Title: Human amniotic fluid proteome at about 20, 26 and 33 weeks of gestation

Amniotic fluid was collected by amniocentesis from different women at three stages of pregnancy, around 20, 26 and 31–33 weeks, so each time point represents separate pregnancies. Amniotic fluid receives fetal urine, lung fluid and secretions, and proteins from maternal plasma and the fetal membranes, so its make-up shifts as fetal organs mature. Albumin was depleted before the proteins were digested and quantified with isobaric tags.

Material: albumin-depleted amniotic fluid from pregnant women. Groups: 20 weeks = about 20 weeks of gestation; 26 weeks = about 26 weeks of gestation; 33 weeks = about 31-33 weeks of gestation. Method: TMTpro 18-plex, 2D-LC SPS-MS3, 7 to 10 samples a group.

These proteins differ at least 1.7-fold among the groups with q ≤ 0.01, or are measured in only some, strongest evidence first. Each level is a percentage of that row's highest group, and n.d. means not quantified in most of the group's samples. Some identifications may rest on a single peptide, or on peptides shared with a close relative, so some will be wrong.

  LEG1 (Protein LEG1 homolog)  20 weeks = 4, 26 weeks = 6, 33 weeks = 100
  LTF (Lactotransferrin)  20 weeks = 9, 26 weeks = 25, 33 weeks = 100
  SFTPD (Pulmonary surfactant-associated protein D)  20 weeks = 14, 26 weeks = 55, 33 weeks = 100
  ZG16B (Pancreatic adenocarcinoma up-regulated factor)  20 weeks = 6, 26 weeks = 16, 33 weeks = 100
  MUC7 (Mucin-7)  20 weeks = 14, 26 weeks = 59, 33 weeks = 100
  S100A8 (Protein S100-A8)  20 weeks = 12, 26 weeks = 33, 33 weeks = 100
  TCN1 (Transcobalamin-1)  20 weeks = 14, 26 weeks = 52, 33 weeks = 100
  LYZ (Lysozyme C)  20 weeks = 12, 26 weeks = 23, 33 weeks = 100
  S100A9 (Protein S100-A9)  20 weeks = 13, 26 weeks = 34, 33 weeks = 100
  BPIFB2 (BPI fold-containing family B member 2)  20 weeks = 16, 26 weeks = 48, 33 weeks = 100
  PEBP4 (Phosphatidylethanolamine-binding protein 4)  20 weeks = 22, 26 weeks = 30, 33 weeks = 100
  IGSF1 (Immunoglobulin superfamily member 1)  20 weeks = 100, 26 weeks = 28, 33 weeks = 20
  CSTB (Cystatin-B)  20 weeks = 19, 26 weeks = 34, 33 weeks = 100
  HAPLN1 (Hyaluronan and proteoglycan link protein 1)  20 weeks = 100, 26 weeks = 38, 33 weeks = 16
  SERPINB1 (Leukocyte elastase inhibitor)  20 weeks = 27, 26 weeks = 43, 33 weeks = 100
  DSG3 (Desmoglein-3)  20 weeks = 24, 26 weeks = 56, 33 weeks = 100
  SI (Sucrase-isomaltase, intestinal)  20 weeks = 100, 26 weeks = 18, 33 weeks = 9
  ICAM1 (Intercellular adhesion molecule 1)  20 weeks = 33, 26 weeks = 100, 33 weeks = 99
  PIGR (Polymeric immunoglobulin receptor)  20 weeks = 24, 26 weeks = 37, 33 weeks = 100
  MEP1A (Meprin A subunit alpha)  20 weeks = 100, 26 weeks = 24, 33 weeks = 10
  FABP5 (Fatty acid-binding protein 5)  20 weeks = 20, 26 weeks = 49, 33 weeks = 100
  NAPSA (Napsin-A)  20 weeks = 21, 26 weeks = 51, 33 weeks = 100
  IL1RN (Interleukin-1 receptor antagonist protein)  20 weeks = 26, 26 weeks = 46, 33 weeks = 100
  MUC13 (Mucin-13)  20 weeks = 100, 26 weeks = 19, 33 weeks = 7
  TMPRSS11D (Transmembrane protease serine 11D)  20 weeks = 25, 26 weeks = 48, 33 weeks = 100
  NT5E (5'-nucleotidase)  20 weeks = 100, 26 weeks = 29, 33 weeks = 21
  HSPB1 (Heat shock protein beta-1)  20 weeks = 32, 26 weeks = 57, 33 weeks = 100
  SLPI (Antileukoproteinase)  20 weeks = 18, 26 weeks = 50, 33 weeks = 100
  TGFBI (Transforming growth factor-beta-induced protein ig-h3)  20 weeks = 100, 26 weeks = 39, 33 weeks = 24
  COL1A1 (Collagen alpha-1(I) chain)  20 weeks = 100, 26 weeks = 47, 33 weeks = 26
  AFP (Alpha-fetoprotein)  20 weeks = 100, 26 weeks = 37, 33 weeks = 24
  LPO (Lactoperoxidase)  20 weeks = 26, 26 weeks = 38, 33 weeks = 100
  CRNN (Cornulin)  20 weeks = 19, 26 weeks = 40, 33 weeks = 100
  GGT1 (Glutathione hydrolase 1 proenzyme)  20 weeks = 100, 26 weeks = 31, 33 weeks = 23
  CLCA1 (Calcium-activated chloride channel regulator 1)  20 weeks = 100, 26 weeks = 15, 33 weeks = 7
  TXN (Thioredoxin)  20 weeks = 39, 26 weeks = 55, 33 weeks = 100
  SERPINB5 (Serpin B5)  20 weeks = 34, 26 weeks = 72, 33 weeks = 100
  MUC5B (Mucin-5B)  20 weeks = 41, 26 weeks = 100, 33 weeks = 93
  LAMB1 (Laminin subunit beta-1)  20 weeks = 100, 26 weeks = 44, 33 weeks = 23
  UMOD (Uromodulin)  20 weeks = 36, 26 weeks = 69, 33 weeks = 100
  FMOD (Fibromodulin)  20 weeks = 100, 26 weeks = 34, 33 weeks = 25
  PLOD2 (Procollagen-lysine,2-oxoglutarate 5-dioxygenase 2)  20 weeks = 100, 26 weeks = 45, 33 weeks = 36
  FTL (Ferritin light chain)  20 weeks = 100, 26 weeks = 31, 33 weeks = 17
  SERPINB13 (Serpin B13)  20 weeks = 37, 26 weeks = 62, 33 weeks = 100
  COL3A1 (Collagen alpha-1(III) chain)  20 weeks = 100, 26 weeks = 37, 33 weeks = 30
  ERO1A (ERO1-like protein alpha)  20 weeks = 36, 26 weeks = 52, 33 weeks = 100
  SCGB3A1 (Secretoglobin family 3A member 1)  20 weeks = 100, 26 weeks = 59, 33 weeks = 36
  SPARC (SPARC)  20 weeks = 100, 26 weeks = 43, 33 weeks = 39
  COL1A2 (Collagen alpha-2(I) chain)  20 weeks = 100, 26 weeks = 41, 33 weeks = 32
  BPIFB4 (BPI fold-containing family B member 4)  20 weeks = 34, 26 weeks = 81, 33 weeks = 100
  FAM3D (Protein FAM3D)  20 weeks = 34, 26 weeks = 58, 33 weeks = 100
  POSTN (Periostin)  20 weeks = 100, 26 weeks = 53, 33 weeks = 38
  PAEP (Glycodelin)  20 weeks = 100, 26 weeks = 32, 33 weeks = 18
  CRABP2 (Cellular retinoic acid-binding protein 2)  20 weeks = 42, 26 weeks = 63, 33 weeks = 100
  LAMB3 (Laminin subunit beta-3)  20 weeks = 100, 26 weeks = 50, 33 weeks = 25
  LAMA2 (Laminin subunit alpha-2)  20 weeks = 100, 26 weeks = 40, 33 weeks = 28
  XPNPEP2 (Xaa-Pro aminopeptidase 2)  20 weeks = 100, 26 weeks = 24, 33 weeks = 14
  CRISP3 (Cysteine-rich secretory protein 3)  20 weeks = 42, 26 weeks = 65, 33 weeks = 100
  S100A11 (Protein S100-A11)  20 weeks = 45, 26 weeks = 58, 33 weeks = 100
  VCAN (Versican core protein)  20 weeks = 100, 26 weeks = 53, 33 weeks = 36
  CST6 (Cystatin-M)  20 weeks = 43, 26 weeks = 100, 33 weeks = 37
  SCGB1A1 (Uteroglobin)  20 weeks = 19, 26 weeks = 27, 33 weeks = 100
  OLFML3 (Olfactomedin-like protein 3)  20 weeks = 100, 26 weeks = 53, 33 weeks = 35
  LIPF (Gastric triacylglycerol lipase)  20 weeks = 25, 26 weeks = 39, 33 weeks = 100
  ACE2 (Angiotensin-converting enzyme 2)  20 weeks = 100, 26 weeks = 32, 33 weeks = 32
  PRDX1 (Peroxiredoxin-1)  20 weeks = 47, 26 weeks = 70, 33 weeks = 100
  LAMC1 (Laminin subunit gamma-1)  20 weeks = 100, 26 weeks = 43, 33 weeks = 27
  ENDOU (Uridylate-specific endoribonuclease)  20 weeks = 41, 26 weeks = 71, 33 weeks = 100
  CTSH (Pro-cathepsin H)  20 weeks = 38, 26 weeks = 60, 33 weeks = 100
  PI15 (Peptidase inhibitor 15)  20 weeks = 36, 26 weeks = 60, 33 weeks = 100
  TGFBR3 (Transforming growth factor beta receptor type 3)  20 weeks = 100, 26 weeks = 67, 33 weeks = 49
  HMCN2 (Hemicentin-2)  20 weeks = 31, 26 weeks = 66, 33 weeks = 100
  SFTPA2 (Pulmonary surfactant-associated protein A2)  20 weeks = 37, 26 weeks = 34, 33 weeks = 100
  TNXB (Tenascin-X)  20 weeks = 100, 26 weeks = 61, 33 weeks = 40
  DCN (Decorin)  20 weeks = 100, 26 weeks = 31, 33 weeks = 21
  F13A1 (Coagulation factor XIII A chain)  20 weeks = 100, 26 weeks = 67, 33 weeks = 38
  SUSD2 (Sushi domain-containing protein 2)  20 weeks = 37, 26 weeks = 55, 33 weeks = 100
  SPON1 (Spondin-1)  20 weeks = 100, 26 weeks = 50, 33 weeks = 42
  LAMC2 (Laminin subunit gamma-2)  20 weeks = 100, 26 weeks = 51, 33 weeks = 34
  TAC3 (Tachykinin-3)  20 weeks = 22, 26 weeks = 100, 33 weeks = 60
  HTRA3 (Serine protease HTRA3)  20 weeks = 100, 26 weeks = 50, 33 weeks = 35
  PSG11 (Pregnancy-specific beta-1-glycoprotein 11)  20 weeks = 37, 26 weeks = 47, 33 weeks = 100
  COL5A1 (Collagen alpha-1(V) chain)  20 weeks = 100, 26 weeks = 50, 33 weeks = 40
  ITGB1 (Integrin beta-1)  20 weeks = 100, 26 weeks = 41, 33 weeks = 44
  CDH15 (Cadherin-15)  20 weeks = 100, 26 weeks = 86, 33 weeks = 42
  AHNAK (Neuroblast differentiation-associated protein AHNAK)  20 weeks = 40, 26 weeks = 64, 33 weeks = 100
  PPL (Periplakin)  20 weeks = 47, 26 weeks = 74, 33 weeks = 100
  S100A14 (Protein S100-A14)  20 weeks = 44, 26 weeks = 54, 33 weeks = 100
  DSP (Desmoplakin)  20 weeks = 41, 26 weeks = 75, 33 weeks = 100
  ALDOA (Fructose-bisphosphate aldolase A)  20 weeks = 45, 26 weeks = 58, 33 weeks = 100
  MFGE8 (Lactadherin)  20 weeks = 100, 26 weeks = 65, 33 weeks = 42
  MSLN (Mesothelin)  20 weeks = 43, 26 weeks = 100, 33 weeks = 92
  VMO1 (Vitelline membrane outer layer protein 1 homolog)  20 weeks = 40, 26 weeks = 53, 33 weeks = 100
  MRC2 (C-type mannose receptor 2)  20 weeks = 100, 26 weeks = 69, 33 weeks = 47
  CHGA (Chromogranin-A)  20 weeks = 77, 26 weeks = 100, 33 weeks = 38
  PGD (6-phosphogluconate dehydrogenase, decarboxylating)  20 weeks = 45, 26 weeks = 63, 33 weeks = 100
  COL8A1 (Collagen alpha-1(VIII) chain)  20 weeks = 100, 26 weeks = 36, 33 weeks = 70
  CTHRC1 (Collagen triple helix repeat-containing protein 1)  20 weeks = 100, 26 weeks = 54, 33 weeks = 40
  FAT4 (Protocadherin Fat 4)  20 weeks = 100, 26 weeks = 65, 33 weeks = 50
  EXT2 (Exostosin-2)  20 weeks = 100, 26 weeks = 67, 33 weeks = 54
  CD59 (CD59 glycoprotein)  20 weeks = 47, 26 weeks = 66, 33 weeks = 100
  PCOLCE (Procollagen C-endopeptidase enhancer 1)  20 weeks = 100, 26 weeks = 60, 33 weeks = 51
  MGAM (Maltase-glucoamylase)  20 weeks = 44, 26 weeks = 48, 33 weeks = 100
  PLTP (Phospholipid transfer protein)  20 weeks = 100, 26 weeks = 83, 33 weeks = 41
  HMGA1 (High mobility group protein HMG-I/HMG-Y)  20 weeks = 40, 26 weeks = 78, 33 weeks = 100
  TMPRSS11E (Transmembrane protease serine 11E)  20 weeks = 43, 26 weeks = 53, 33 weeks = 100
  SERPINA12 (Serpin A12)  20 weeks = 32, 26 weeks = 54, 33 weeks = 100
  COLEC12 (Collectin-12)  20 weeks = 85, 26 weeks = 100, 33 weeks = 46
  GNS (N-acetylglucosamine-6-sulfatase)  20 weeks = 36, 26 weeks = 58, 33 weeks = 100
  IVL (Involucrin)  20 weeks = 37, 26 weeks = 69, 33 weeks = 100
  PSG8 (Pregnancy-specific beta-1-glycoprotein 8)  20 weeks = 38, 26 weeks = 70, 33 weeks = 100
  CTSC (Dipeptidyl peptidase 1)  20 weeks = 53, 26 weeks = 100, 33 weeks = 78
  ANXA1 (Annexin A1)  20 weeks = 51, 26 weeks = 58, 33 weeks = 100
  COL5A2 (Collagen alpha-2(V) chain)  20 weeks = 100, 26 weeks = 63, 33 weeks = 36
  B3GNT7 (UDP-GlcNAc:betaGal beta-1,3-N-acetylglucosaminyltransferase 7)  20 weeks = 44, 26 weeks = 68, 33 weeks = 100
  CAST (Calpastatin)  20 weeks = 52, 26 weeks = 83, 33 weeks = 100
  PAPPA (Pappalysin-1)  20 weeks = 37, 26 weeks = 57, 33 weeks = 100
  FBLN1 (Fibulin-1)  20 weeks = 100, 26 weeks = 60, 33 weeks = 53
  LAMA3 (Laminin subunit alpha-3)  20 weeks = 100, 26 weeks = 60, 33 weeks = 42
  ANXA2 (Annexin A2)  20 weeks = 55, 26 weeks = 76, 33 weeks = 100
  SELENBP1 (Methanethiol oxidase)  20 weeks = 46, 26 weeks = 77, 33 weeks = 100
  LALBA (Alpha-lactalbumin)  20 weeks = 38, 26 weeks = 51, 33 weeks = 100
  SIAE (Sialate O-acetylesterase)  20 weeks = 51, 26 weeks = 56, 33 weeks = 100
  MXRA5 (Matrix-remodeling-associated protein 5)  20 weeks = 100, 26 weeks = 51, 33 weeks = 35
  GPRC5A (Retinoic acid-induced protein 3)  20 weeks = 50, 26 weeks = 78, 33 weeks = 100
  OGN (Mimecan)  20 weeks = 71, 26 weeks = 100, 33 weeks = 43
  SVEP1 (Sushi, von Willebrand factor type A, EGF and pentraxin domain-containing protein 1)  20 weeks = 100, 26 weeks = 50, 33 weeks = 42
  NUCB2 (Nucleobindin-2)  20 weeks = 49, 26 weeks = 60, 33 weeks = 100
  PI3 (Elafin)  20 weeks = 54, 26 weeks = 100, 33 weeks = 41
  FBLN2 (Fibulin-2)  20 weeks = 100, 26 weeks = 59, 33 weeks = 52
  CFL1 (Cofilin-1)  20 weeks = 55, 26 weeks = 80, 33 weeks = 100
  AEBP1 (Adipocyte enhancer-binding protein 1)  20 weeks = 100, 26 weeks = 59, 33 weeks = 46
  SGCE (Epsilon-sarcoglycan)  20 weeks = 100, 26 weeks = 92, 33 weeks = 55
  TPI1 (Triosephosphate isomerase)  20 weeks = 55, 26 weeks = 68, 33 weeks = 100
  AMY2A (Pancreatic alpha-amylase)  20 weeks = 44, 26 weeks = 66, 33 weeks = 100
  BLMH (Bleomycin hydrolase)  20 weeks = 47, 26 weeks = 75, 33 weeks = 100
  SERPINE1 (Plasminogen activator inhibitor 1)  20 weeks = 48, 26 weeks = 52, 33 weeks = 100
  C1R (Complement C1r subcomponent)  20 weeks = 100, 26 weeks = 57, 33 weeks = 40
  FOLR1 (Folate receptor alpha)  20 weeks = 45, 26 weeks = 69, 33 weeks = 100
  PTK7 (Inactive tyrosine-protein kinase 7)  20 weeks = 100, 26 weeks = 71, 33 weeks = 54
  CGREF1 (Cell growth regulator with EF hand domain protein 1)  20 weeks = 71, 26 weeks = 100, 33 weeks = 45
  PPIB (Peptidyl-prolyl cis-trans isomerase B)  20 weeks = 54, 26 weeks = 66, 33 weeks = 100
  KLK13 (Kallikrein-13)  20 weeks = 48, 26 weeks = 77, 33 weeks = 100
  HPX (Hemopexin)  20 weeks = 46, 26 weeks = 100, 33 weeks = 88
  FBN1 (Fibrillin-1)  20 weeks = 100, 26 weeks = 63, 33 weeks = 51
  DKK3 (Dickkopf-related protein 3)  20 weeks = 100, 26 weeks = 80, 33 weeks = 51
  BPIFB1 (BPI fold-containing family B member 1)  20 weeks = 56, 26 weeks = 65, 33 weeks = 100
  OXT (Oxytocin-neurophysin 1)  20 weeks = 76, 26 weeks = 100, 33 weeks = 52
  DPT (Dermatopontin)  20 weeks = 52, 26 weeks = 95, 33 weeks = 100
  LAMC3 (Laminin subunit gamma-3)  20 weeks = 100, 26 weeks = 53, 33 weeks = 54
  SCGB3A2 (Secretoglobin family 3A member 2)  20 weeks = 100, 26 weeks = 69, 33 weeks = 44
  SFTPB (Pulmonary surfactant-associated protein B)  20 weeks = 54, 26 weeks = 100, 33 weeks = 89
  CCN3 (CCN family member 3)  20 weeks = 78, 26 weeks = 100, 33 weeks = 49
  ACE (Angiotensin-converting enzyme)  20 weeks = 100, 26 weeks = 63, 33 weeks = 49
  PSG9 (Pregnancy-specific beta-1-glycoprotein 9)  20 weeks = 50, 26 weeks = 62, 33 weeks = 100
  SUSD5 (Sushi domain-containing protein 5)  20 weeks = 100, 26 weeks = 93, 33 weeks = 57
  FAM3C (Protein FAM3C)  20 weeks = 90, 26 weeks = 100, 33 weeks = 53
  LCN15 (Lipocalin-15)  20 weeks = 46, 26 weeks = 78, 33 weeks = 100
  SCEL (Sciellin)  20 weeks = 56, 26 weeks = 94, 33 weeks = 100
  C1QC (Complement C1q subcomponent subunit C)  20 weeks = 100, 26 weeks = 77, 33 weeks = 50
  EFNB2 (Ephrin-B2)  20 weeks = 100, 26 weeks = 89, 33 weeks = 56
  APOE (Apolipoprotein E)  20 weeks = 100, 26 weeks = 65, 33 weeks = 54
  CD163 (Scavenger receptor cysteine-rich type 1 protein M130)  20 weeks = 100, 26 weeks = 77, 33 weeks = 53
  COL7A1 (Collagen alpha-1(VII) chain)  20 weeks = 100, 26 weeks = 65, 33 weeks = 55
  FRZB (Secreted frizzled-related protein 3)  20 weeks = 81, 26 weeks = 100, 33 weeks = 56
  TP53I3 (Quinone oxidoreductase PIG3)  20 weeks = 57, 26 weeks = 76, 33 weeks = 100
  TPD52 (Tumor protein D52)  20 weeks = 55, 26 weeks = 84, 33 weeks = 100
  DMKN (Dermokine)  20 weeks = 82, 26 weeks = 100, 33 weeks = 49
  CYTL1 (Cytokine-like protein 1)  20 weeks = 97, 26 weeks = 100, 33 weeks = 56
  PSG6 (Pregnancy-specific beta-1-glycoprotein 6)  20 weeks = 57, 26 weeks = 60, 33 weeks = 100
  MATN3 (Matrilin-3)  20 weeks = 100, 26 weeks = 98, 33 weeks = 53
  LOXL2 (Lysyl oxidase homolog 2)  20 weeks = 100, 26 weeks = 61, 33 weeks = 50
  TPPP3 (Tubulin polymerization-promoting protein family member 3)  20 weeks = 53, 26 weeks = 79, 33 weeks = 100
  SPINK5 (Serine protease inhibitor Kazal-type 5)  20 weeks = 68, 26 weeks = 100, 33 weeks = 56
  ANG (Angiogenin)  20 weeks = 56, 26 weeks = 72, 33 weeks = 100
  C1QB (Complement C1q subcomponent subunit B)  20 weeks = 100, 26 weeks = 67, 33 weeks = 58
  PAMR1 (Inactive serine protease PAMR1)  20 weeks = 100, 26 weeks = 56, 33 weeks = 62

Proteins that peak at the latest stage include antimicrobial secretory proteins typical of airway, saliva and tears (lactotransferrin, lysozyme, S100-A8/A9, BPIFB2, mucin-7) together with surfactant protein D and napsin A, consistent with a growing contribution of fetal lung fluid. Falling with gestation are intestinal brush-border proteins such as sucrase-isomaltase, meprin A and mucin-13, as well as alpha-fetoprotein and type I collagen. Because the time points come from different women sampled for varied clinical reasons, some differences may reflect individual variation rather than gestational age alone.